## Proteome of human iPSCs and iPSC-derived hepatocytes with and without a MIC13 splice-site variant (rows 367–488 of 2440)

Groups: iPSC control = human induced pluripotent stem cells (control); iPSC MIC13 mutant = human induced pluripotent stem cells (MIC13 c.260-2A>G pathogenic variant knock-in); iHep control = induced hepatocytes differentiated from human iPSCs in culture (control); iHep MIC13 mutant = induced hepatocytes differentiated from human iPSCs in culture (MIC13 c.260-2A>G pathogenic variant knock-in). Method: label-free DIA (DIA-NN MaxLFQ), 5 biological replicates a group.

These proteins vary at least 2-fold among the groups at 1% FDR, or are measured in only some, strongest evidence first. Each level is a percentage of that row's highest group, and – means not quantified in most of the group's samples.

PATZ1 – POZ-, AT hook-, and zinc finger-containing protein 1 [iPSC control = 84, iPSC MIC13 mutant = 100, iHep control = 21, iHep MIC13 mutant = 23]
STIM2 – Stromal interaction molecule 2 [iPSC control = 100, iPSC MIC13 mutant = 83, iHep control = 26, iHep MIC13 mutant = 16]
LMNA – Prelamin-A/C [iPSC control = 43, iPSC MIC13 mutant = 17, iHep control = 100, iHep MIC13 mutant = 58]
NOB1 – RNA-binding protein NOB1 [iPSC control = 100, iPSC MIC13 mutant = 90, iHep control = 23, iHep MIC13 mutant = 25]
PDXDC1 – Pyridoxal-dependent decarboxylase domain-containing protein 1 [iPSC control = 29, iPSC MIC13 mutant = 26, iHep control = 100, iHep MIC13 mutant = 89]
PRPS1 – Ribose-phosphate pyrophosphokinase 1 [iPSC control = 73, iPSC MIC13 mutant = 100, iHep control = 26, iHep MIC13 mutant = 24]
SUN2 – SUN domain-containing protein 2 [iPSC control = 17, iPSC MIC13 mutant = 17, iHep control = 100, iHep MIC13 mutant = 98]
ATP11A – Phospholipid-transporting ATPase IH [iPSC control = 26, iPSC MIC13 mutant = 23, iHep control = 100, iHep MIC13 mutant = 97]
SALL1 – Sal-like protein 1 [iPSC control = 81, iPSC MIC13 mutant = 100, iHep control = 16, iHep MIC13 mutant = 15]
ZNF649 – Zinc finger protein 649 [iPSC control = 100, iPSC MIC13 mutant = 72, iHep control = 18, iHep MIC13 mutant = 27]
SLC29A1 – Equilibrative nucleoside transporter 1 [iPSC control = 100, iPSC MIC13 mutant = 73, iHep control = 24, iHep MIC13 mutant = 22]
ADSS2 – Adenylosuccinate synthetase isozyme 2 [iPSC control = 75, iPSC MIC13 mutant = 100, iHep control = 24, iHep MIC13 mutant = 21]
CACYBP – Calcyclin-binding protein [iPSC control = 76, iPSC MIC13 mutant = 100, iHep control = 25, iHep MIC13 mutant = 24]
ABCB6 – ATP-binding cassette sub-family B member 6 [iPSC control = 26, iPSC MIC13 mutant = 27, iHep control = 100, iHep MIC13 mutant = 86]
HMOX1 – Heme oxygenase 1 [iPSC control = 40, iPSC MIC13 mutant = 23, iHep control = 100, iHep MIC13 mutant = 74]
SEPTIN11 – Septin-11 [iPSC control = 23, iPSC MIC13 mutant = 32, iHep control = 100, iHep MIC13 mutant = 98]
METTL13 – eEF1A lysine and N-terminal methyltransferase [iPSC control = 100, iPSC MIC13 mutant = 80, iHep control = 25, iHep MIC13 mutant = 20]
SPTBN1 – Spectrin beta chain, non-erythrocytic 1 [iPSC control = 32, iPSC MIC13 mutant = 18, iHep control = 88, iHep MIC13 mutant = 100]
PDLIM2 – PDZ and LIM domain protein 2 [iPSC control = 24, iPSC MIC13 mutant = 23, iHep control = 82, iHep MIC13 mutant = 100]
SURF4 – Surfeit locus protein 4 [iPSC control = 17, iPSC MIC13 mutant = 21, iHep control = 100, iHep MIC13 mutant = 99]
NNT – NAD(P) transhydrogenase, mitochondrial [iPSC control = 32, iPSC MIC13 mutant = 28, iHep control = 100, iHep MIC13 mutant = 93]
EEA1 – Early endosome antigen 1 [iPSC control = 38, iPSC MIC13 mutant = 26, iHep control = 91, iHep MIC13 mutant = 100]
DHX37 – Probable ATP-dependent RNA helicase DHX37 [iPSC control = 100, iPSC MIC13 mutant = 81, iHep control = 23, iHep MIC13 mutant = 24]
NUDT19 – Acyl-coenzyme A diphosphatase NUDT19 [iPSC control = 14, iPSC MIC13 mutant = 23, iHep control = 50, iHep MIC13 mutant = 100]
MICAL2 – [F-actin]-monooxygenase MICAL2 [iPSC control = 22, iPSC MIC13 mutant = 23, iHep control = 100, iHep MIC13 mutant = 91]
LAMP2 – Lysosome-associated membrane glycoprotein 2 [iPSC control = 16, iPSC MIC13 mutant = 14, iHep control = 100, iHep MIC13 mutant = 74]
SPTAN1 – Spectrin alpha chain, non-erythrocytic 1 [iPSC control = 31, iPSC MIC13 mutant = 18, iHep control = 88, iHep MIC13 mutant = 100]
RHOC – Rho-related GTP-binding protein RhoC [iPSC control = 19, iPSC MIC13 mutant = –, iHep control = 94, iHep MIC13 mutant = 100]
TTC39C – Tetratricopeptide repeat protein 39C [iPSC control = 100, iPSC MIC13 mutant = 50, iHep control = –, iHep MIC13 mutant = 12]
CDH3 – Cadherin-3 [iPSC control = 100, iPSC MIC13 mutant = 82, iHep control = 25, iHep MIC13 mutant = 12]
PSME3 – Proteasome activator complex subunit 3 [iPSC control = 74, iPSC MIC13 mutant = 100, iHep control = 27, iHep MIC13 mutant = 21]
SEC24A – Protein transport protein Sec24A [iPSC control = 24, iPSC MIC13 mutant = 21, iHep control = 100, iHep MIC13 mutant = 79]
DPYSL2 – Dihydropyrimidinase-related protein 2 [iPSC control = 65, iPSC MIC13 mutant = 100, iHep control = 24, iHep MIC13 mutant = 22]
CTSL – Procathepsin L [iPSC control = 28, iPSC MIC13 mutant = 26, iHep control = 87, iHep MIC13 mutant = 100]
PDZK1 – Na(+)/H(+) exchange regulatory cofactor NHE-RF3 [iPSC control = 12, iPSC MIC13 mutant = –, iHep control = 100, iHep MIC13 mutant = 89]
MSH2 – DNA mismatch repair protein Msh2 [iPSC control = 86, iPSC MIC13 mutant = 100, iHep control = 28, iHep MIC13 mutant = 25]
BCAT1 – Branched-chain-amino-acid aminotransferase, cytosolic [iPSC control = 62, iPSC MIC13 mutant = 100, iHep control = 21, iHep MIC13 mutant = 29]
SCP2 – Sterol carrier protein 2 [iPSC control = 26, iPSC MIC13 mutant = 29, iHep control = 95, iHep MIC13 mutant = 100]
TLN1 – Talin-1 [iPSC control = 27, iPSC MIC13 mutant = 36, iHep control = 100, iHep MIC13 mutant = 99]
PCK2 – Phosphoenolpyruvate carboxykinase [GTP], mitochondrial [iPSC control = 25, iPSC MIC13 mutant = 28, iHep control = 100, iHep MIC13 mutant = 77]
HSD17B4 – Peroxisomal multifunctional enzyme type 2 [iPSC control = 30, iPSC MIC13 mutant = 27, iHep control = 100, iHep MIC13 mutant = 99]
NHLRC3 – NHL repeat-containing protein 3 [iPSC control = 28, iPSC MIC13 mutant = 24, iHep control = 76, iHep MIC13 mutant = 100]
CHTF18 – Chromosome transmission fidelity protein 18 homolog [iPSC control = 86, iPSC MIC13 mutant = 100, iHep control = 22, iHep MIC13 mutant = 19]
KIT – Mast/stem cell growth factor receptor Kit [iPSC control = 35, iPSC MIC13 mutant = 21, iHep control = 75, iHep MIC13 mutant = 100]
CAD – Multifunctional protein CAD [iPSC control = 76, iPSC MIC13 mutant = 100, iHep control = 25, iHep MIC13 mutant = 27]
FLVCR1 – Choline/ethanolamine transporter FLVCR1 [iPSC control = 94, iPSC MIC13 mutant = 100, iHep control = 24, iHep MIC13 mutant = 28]
APOL2 – Apolipoprotein L2 [iPSC control = –, iPSC MIC13 mutant = 17, iHep control = 100, iHep MIC13 mutant = 77]
FKBP4 – Peptidyl-prolyl cis-trans isomerase FKBP4 [iPSC control = 100, iPSC MIC13 mutant = 95, iHep control = 28, iHep MIC13 mutant = 30]
SLC7A11 – Cystine/glutamate transporter [iPSC control = 100, iPSC MIC13 mutant = 78, iHep control = 15, iHep MIC13 mutant = 20]
GLDC – Glycine dehydrogenase (decarboxylating), mitochondrial [iPSC control = 37, iPSC MIC13 mutant = 25, iHep control = 100, iHep MIC13 mutant = 70]
TRIM24 – Transcription intermediary factor 1-alpha [iPSC control = 100, iPSC MIC13 mutant = 80, iHep control = 24, iHep MIC13 mutant = 32]
MGST3 – Glutathione S-transferase 3, mitochondrial [iPSC control = 25, iPSC MIC13 mutant = 17, iHep control = 100, iHep MIC13 mutant = 83]
TMED4 – Transmembrane emp24 domain-containing protein 4 [iPSC control = 30, iPSC MIC13 mutant = 23, iHep control = 83, iHep MIC13 mutant = 100]
THAP11 – THAP domain-containing protein 11 [iPSC control = 100, iPSC MIC13 mutant = 90, iHep control = –, iHep MIC13 mutant = 19]
MACROH2A1 – Core histone macro-H2A.1 [iPSC control = 19, iPSC MIC13 mutant = 24, iHep control = 100, iHep MIC13 mutant = 77]
ZNF22 – Zinc finger protein 22 [iPSC control = 100, iPSC MIC13 mutant = 90, iHep control = 24, iHep MIC13 mutant = 29]
DHRS1 – Dehydrogenase/reductase SDR family member 1 [iPSC control = 23, iPSC MIC13 mutant = 24, iHep control = 87, iHep MIC13 mutant = 100]
KIF13B – Kinesin-like protein KIF13B [iPSC control = 22, iPSC MIC13 mutant = 27, iHep control = 91, iHep MIC13 mutant = 100]
TMOD3 – Tropomodulin-3 [iPSC control = 33, iPSC MIC13 mutant = 32, iHep control = 96, iHep MIC13 mutant = 100]
TSR1 – Pre-rRNA-processing protein TSR1 homolog [iPSC control = 93, iPSC MIC13 mutant = 100, iHep control = 25, iHep MIC13 mutant = 25]
GLT8D1 – Glycosyltransferase 8 domain-containing protein 1 [iPSC control = 25, iPSC MIC13 mutant = 24, iHep control = 100, iHep MIC13 mutant = 95]
MCMBP – Mini-chromosome maintenance complex-binding protein [iPSC control = 76, iPSC MIC13 mutant = 100, iHep control = 18, iHep MIC13 mutant = 18]
ARMC6 – Armadillo repeat-containing protein 6 [iPSC control = 76, iPSC MIC13 mutant = 100, iHep control = 19, iHep MIC13 mutant = 17]
UGT1A6 – UDP-glucuronosyltransferase 1A6 [iPSC control = –, iPSC MIC13 mutant = –, iHep control = 100, iHep MIC13 mutant = 20]
GTF3C5 – General transcription factor 3C polypeptide 5 [iPSC control = 98, iPSC MIC13 mutant = 100, iHep control = 29, iHep MIC13 mutant = 34]
ZNF770 – Zinc finger protein 770 [iPSC control = 100, iPSC MIC13 mutant = 77, iHep control = –, iHep MIC13 mutant = 12]
PRMT1 – Protein arginine N-methyltransferase 1 [iPSC control = 94, iPSC MIC13 mutant = 100, iHep control = 27, iHep MIC13 mutant = 30]
SLC25A1 – Tricarboxylate transport protein, mitochondrial [iPSC control = 29, iPSC MIC13 mutant = 25, iHep control = 100, iHep MIC13 mutant = 85]
AKR1B1 – Aldo-keto reductase family 1 member B1 [iPSC control = 58, iPSC MIC13 mutant = 100, iHep control = 22, iHep MIC13 mutant = 30]
IGSF3 – Immunoglobulin superfamily member 3 [iPSC control = 31, iPSC MIC13 mutant = 27, iHep control = 100, iHep MIC13 mutant = 82]
UGDH – UDP-glucose 6-dehydrogenase [iPSC control = 25, iPSC MIC13 mutant = 39, iHep control = 100, iHep MIC13 mutant = 96]
LYAR – Cell growth-regulating nucleolar protein [iPSC control = 100, iPSC MIC13 mutant = 79, iHep control = 27, iHep MIC13 mutant = 28]
CNN1 – Calponin-1 [iPSC control = 22, iPSC MIC13 mutant = –, iHep control = 100, iHep MIC13 mutant = 80]
HSPBP1 – Hsp70-binding protein 1 [iPSC control = 87, iPSC MIC13 mutant = 100, iHep control = 26, iHep MIC13 mutant = 32]
TPM4 – Tropomyosin alpha-4 chain [iPSC control = 34, iPSC MIC13 mutant = 27, iHep control = 92, iHep MIC13 mutant = 100]
B3GAT3 – Galactosylgalactosylxylosylprotein 3-beta-glucuronosyltransferase 3 [iPSC control = 26, iPSC MIC13 mutant = 26, iHep control = 100, iHep MIC13 mutant = 99]
SLC37A4 – Glucose-6-phosphate exchanger SLC37A4 [iPSC control = 25, iPSC MIC13 mutant = 23, iHep control = 99, iHep MIC13 mutant = 100]
SEC23A – Protein transport protein Sec23A [iPSC control = 30, iPSC MIC13 mutant = 28, iHep control = 99, iHep MIC13 mutant = 100]
GLRX5 – Glutaredoxin-related protein 5, mitochondrial [iPSC control = 27, iPSC MIC13 mutant = 27, iHep control = 100, iHep MIC13 mutant = 94]
DNAJC7 – DnaJ homolog subfamily C member 7 [iPSC control = 76, iPSC MIC13 mutant = 100, iHep control = 32, iHep MIC13 mutant = 30]
ERP44 – Endoplasmic reticulum resident protein 44 [iPSC control = 36, iPSC MIC13 mutant = 31, iHep control = 100, iHep MIC13 mutant = 97]
DNAJC2 – DnaJ homolog subfamily C member 2 [iPSC control = 93, iPSC MIC13 mutant = 100, iHep control = 30, iHep MIC13 mutant = 28]
SERBP1 – SERPINE1 mRNA-binding protein 1 [iPSC control = 99, iPSC MIC13 mutant = 100, iHep control = 30, iHep MIC13 mutant = 31]
HSP90AB1 – Heat shock protein HSP 90-beta [iPSC control = 80, iPSC MIC13 mutant = 100, iHep control = 29, iHep MIC13 mutant = 29]
DDX5 – Probable ATP-dependent RNA helicase DDX5 [iPSC control = 100, iPSC MIC13 mutant = 89, iHep control = 34, iHep MIC13 mutant = 29]
SERPINB1 – Leukocyte elastase inhibitor [iPSC control = 17, iPSC MIC13 mutant = 28, iHep control = 96, iHep MIC13 mutant = 100]
MYO1B – Unconventional myosin-Ib [iPSC control = 32, iPSC MIC13 mutant = 27, iHep control = 100, iHep MIC13 mutant = 75]
DBT – Lipoamide acyltransferase component of branched-chain alpha-keto acid dehydrogenase complex, mitochondrial [iPSC control = 28, iPSC MIC13 mutant = 30, iHep control = 85, iHep MIC13 mutant = 100]
NUSAP1 – Nucleolar and spindle-associated protein 1 [iPSC control = 100, iPSC MIC13 mutant = 92, iHep control = –, iHep MIC13 mutant = 20]
RAB1A – Ras-related protein Rab-1A [iPSC control = 32, iPSC MIC13 mutant = 30, iHep control = 100, iHep MIC13 mutant = 98]
RAP1BL/RAP1B – Ras-related protein Rap-1b-like protein [iPSC control = 25, iPSC MIC13 mutant = 26, iHep control = 94, iHep MIC13 mutant = 100]
C2orf72 – Uncharacterized protein C2orf72 [iPSC control = 31, iPSC MIC13 mutant = 17, iHep control = 94, iHep MIC13 mutant = 100]
IGFBP2 – Insulin-like growth factor-binding protein 2 [iPSC control = 100, iPSC MIC13 mutant = 98, iHep control = 29, iHep MIC13 mutant = 27]
RUSF1 – RUS family member 1 [iPSC control = 26, iPSC MIC13 mutant = 27, iHep control = 92, iHep MIC13 mutant = 100]
NOM1 – Nucleolar MIF4G domain-containing protein 1 [iPSC control = 100, iPSC MIC13 mutant = 79, iHep control = 23, iHep MIC13 mutant = 27]
ECHS1 – Enoyl-CoA hydratase, mitochondrial [iPSC control = 28, iPSC MIC13 mutant = 24, iHep control = 85, iHep MIC13 mutant = 100]
ZNF460 – Zinc finger protein 460 [iPSC control = 100, iPSC MIC13 mutant = 95, iHep control = 18, iHep MIC13 mutant = 22]
QPRT – Nicotinate-nucleotide pyrophosphorylase [carboxylating] [iPSC control = 24, iPSC MIC13 mutant = 40, iHep control = 100, iHep MIC13 mutant = 85]
NFKB2 – Nuclear factor NF-kappa-B p100 subunit [iPSC control = 16, iPSC MIC13 mutant = 21, iHep control = 100, iHep MIC13 mutant = 66]
MSH6 – DNA mismatch repair protein Msh6 [iPSC control = 87, iPSC MIC13 mutant = 100, iHep control = 23, iHep MIC13 mutant = 24]
DHX33 – ATP-dependent RNA helicase DHX33 [iPSC control = 100, iPSC MIC13 mutant = 83, iHep control = 22, iHep MIC13 mutant = 22]
TBRG4 – FAST kinase domain-containing protein 4 [iPSC control = 100, iPSC MIC13 mutant = 83, iHep control = 32, iHep MIC13 mutant = 31]
ECH1 – Delta(3,5)-Delta(2,4)-dienoyl-CoA isomerase, mitochondrial [iPSC control = 22, iPSC MIC13 mutant = 23, iHep control = 100, iHep MIC13 mutant = 90]
LRP1 – Prolow-density lipoprotein receptor-related protein 1 [iPSC control = 34, iPSC MIC13 mutant = 32, iHep control = 79, iHep MIC13 mutant = 100]
SRM – Spermidine synthase [iPSC control = 77, iPSC MIC13 mutant = 100, iHep control = 26, iHep MIC13 mutant = 31]
PRDX3 – Thioredoxin-dependent peroxide reductase, mitochondrial [iPSC control = 30, iPSC MIC13 mutant = 30, iHep control = 100, iHep MIC13 mutant = 91]
CTSV – Cathepsin L2 [iPSC control = 37, iPSC MIC13 mutant = 29, iHep control = 90, iHep MIC13 mutant = 100]
SPHK2 – Sphingosine kinase 2 [iPSC control = 23, iPSC MIC13 mutant = 29, iHep control = 93, iHep MIC13 mutant = 100]
ZNF185 – Zinc finger protein 185 [iPSC control = 28, iPSC MIC13 mutant = 25, iHep control = 97, iHep MIC13 mutant = 100]
PES1 – Pescadillo homolog [iPSC control = 100, iPSC MIC13 mutant = 88, iHep control = 31, iHep MIC13 mutant = 27]
TXNRD1 – Thioredoxin reductase 1, cytoplasmic [iPSC control = 30, iPSC MIC13 mutant = 35, iHep control = 100, iHep MIC13 mutant = 88]
TARS1 – Threonine--tRNA ligase 1, cytoplasmic [iPSC control = 82, iPSC MIC13 mutant = 100, iHep control = 25, iHep MIC13 mutant = 24]
MAZ – Myc-associated zinc finger protein [iPSC control = 92, iPSC MIC13 mutant = 100, iHep control = 22, iHep MIC13 mutant = 24]
SOD2 – Superoxide dismutase [Mn], mitochondrial [iPSC control = 22, iPSC MIC13 mutant = 18, iHep control = 100, iHep MIC13 mutant = 91]
COPG1 – Coatomer subunit gamma-1 [iPSC control = 33, iPSC MIC13 mutant = 27, iHep control = 100, iHep MIC13 mutant = 87]
TBC1D15 – TBC1 domain family member 15 [iPSC control = 100, iPSC MIC13 mutant = 99, iHep control = 28, iHep MIC13 mutant = 32]
TOR1AIP2 – Torsin-1A-interacting protein 2 [iPSC control = 33, iPSC MIC13 mutant = 30, iHep control = 100, iHep MIC13 mutant = 90]
TTLL12 – Tubulin--tyrosine ligase-like protein 12 [iPSC control = 84, iPSC MIC13 mutant = 100, iHep control = 29, iHep MIC13 mutant = 28]
PLOD2 – Procollagen-lysine,2-oxoglutarate 5-dioxygenase 2 [iPSC control = 37, iPSC MIC13 mutant = 25, iHep control = 73, iHep MIC13 mutant = 100]
UTP14A – U3 small nucleolar RNA-associated protein 14 homolog A [iPSC control = 100, iPSC MIC13 mutant = 73, iHep control = 27, iHep MIC13 mutant = 27]
GSTO1 – Glutathione S-transferase omega-1 [iPSC control = 22, iPSC MIC13 mutant = 31, iHep control = 77, iHep MIC13 mutant = 100]
SEZ6L2 – Seizure 6-like protein 2 [iPSC control = 27, iPSC MIC13 mutant = 29, iHep control = 78, iHep MIC13 mutant = 100]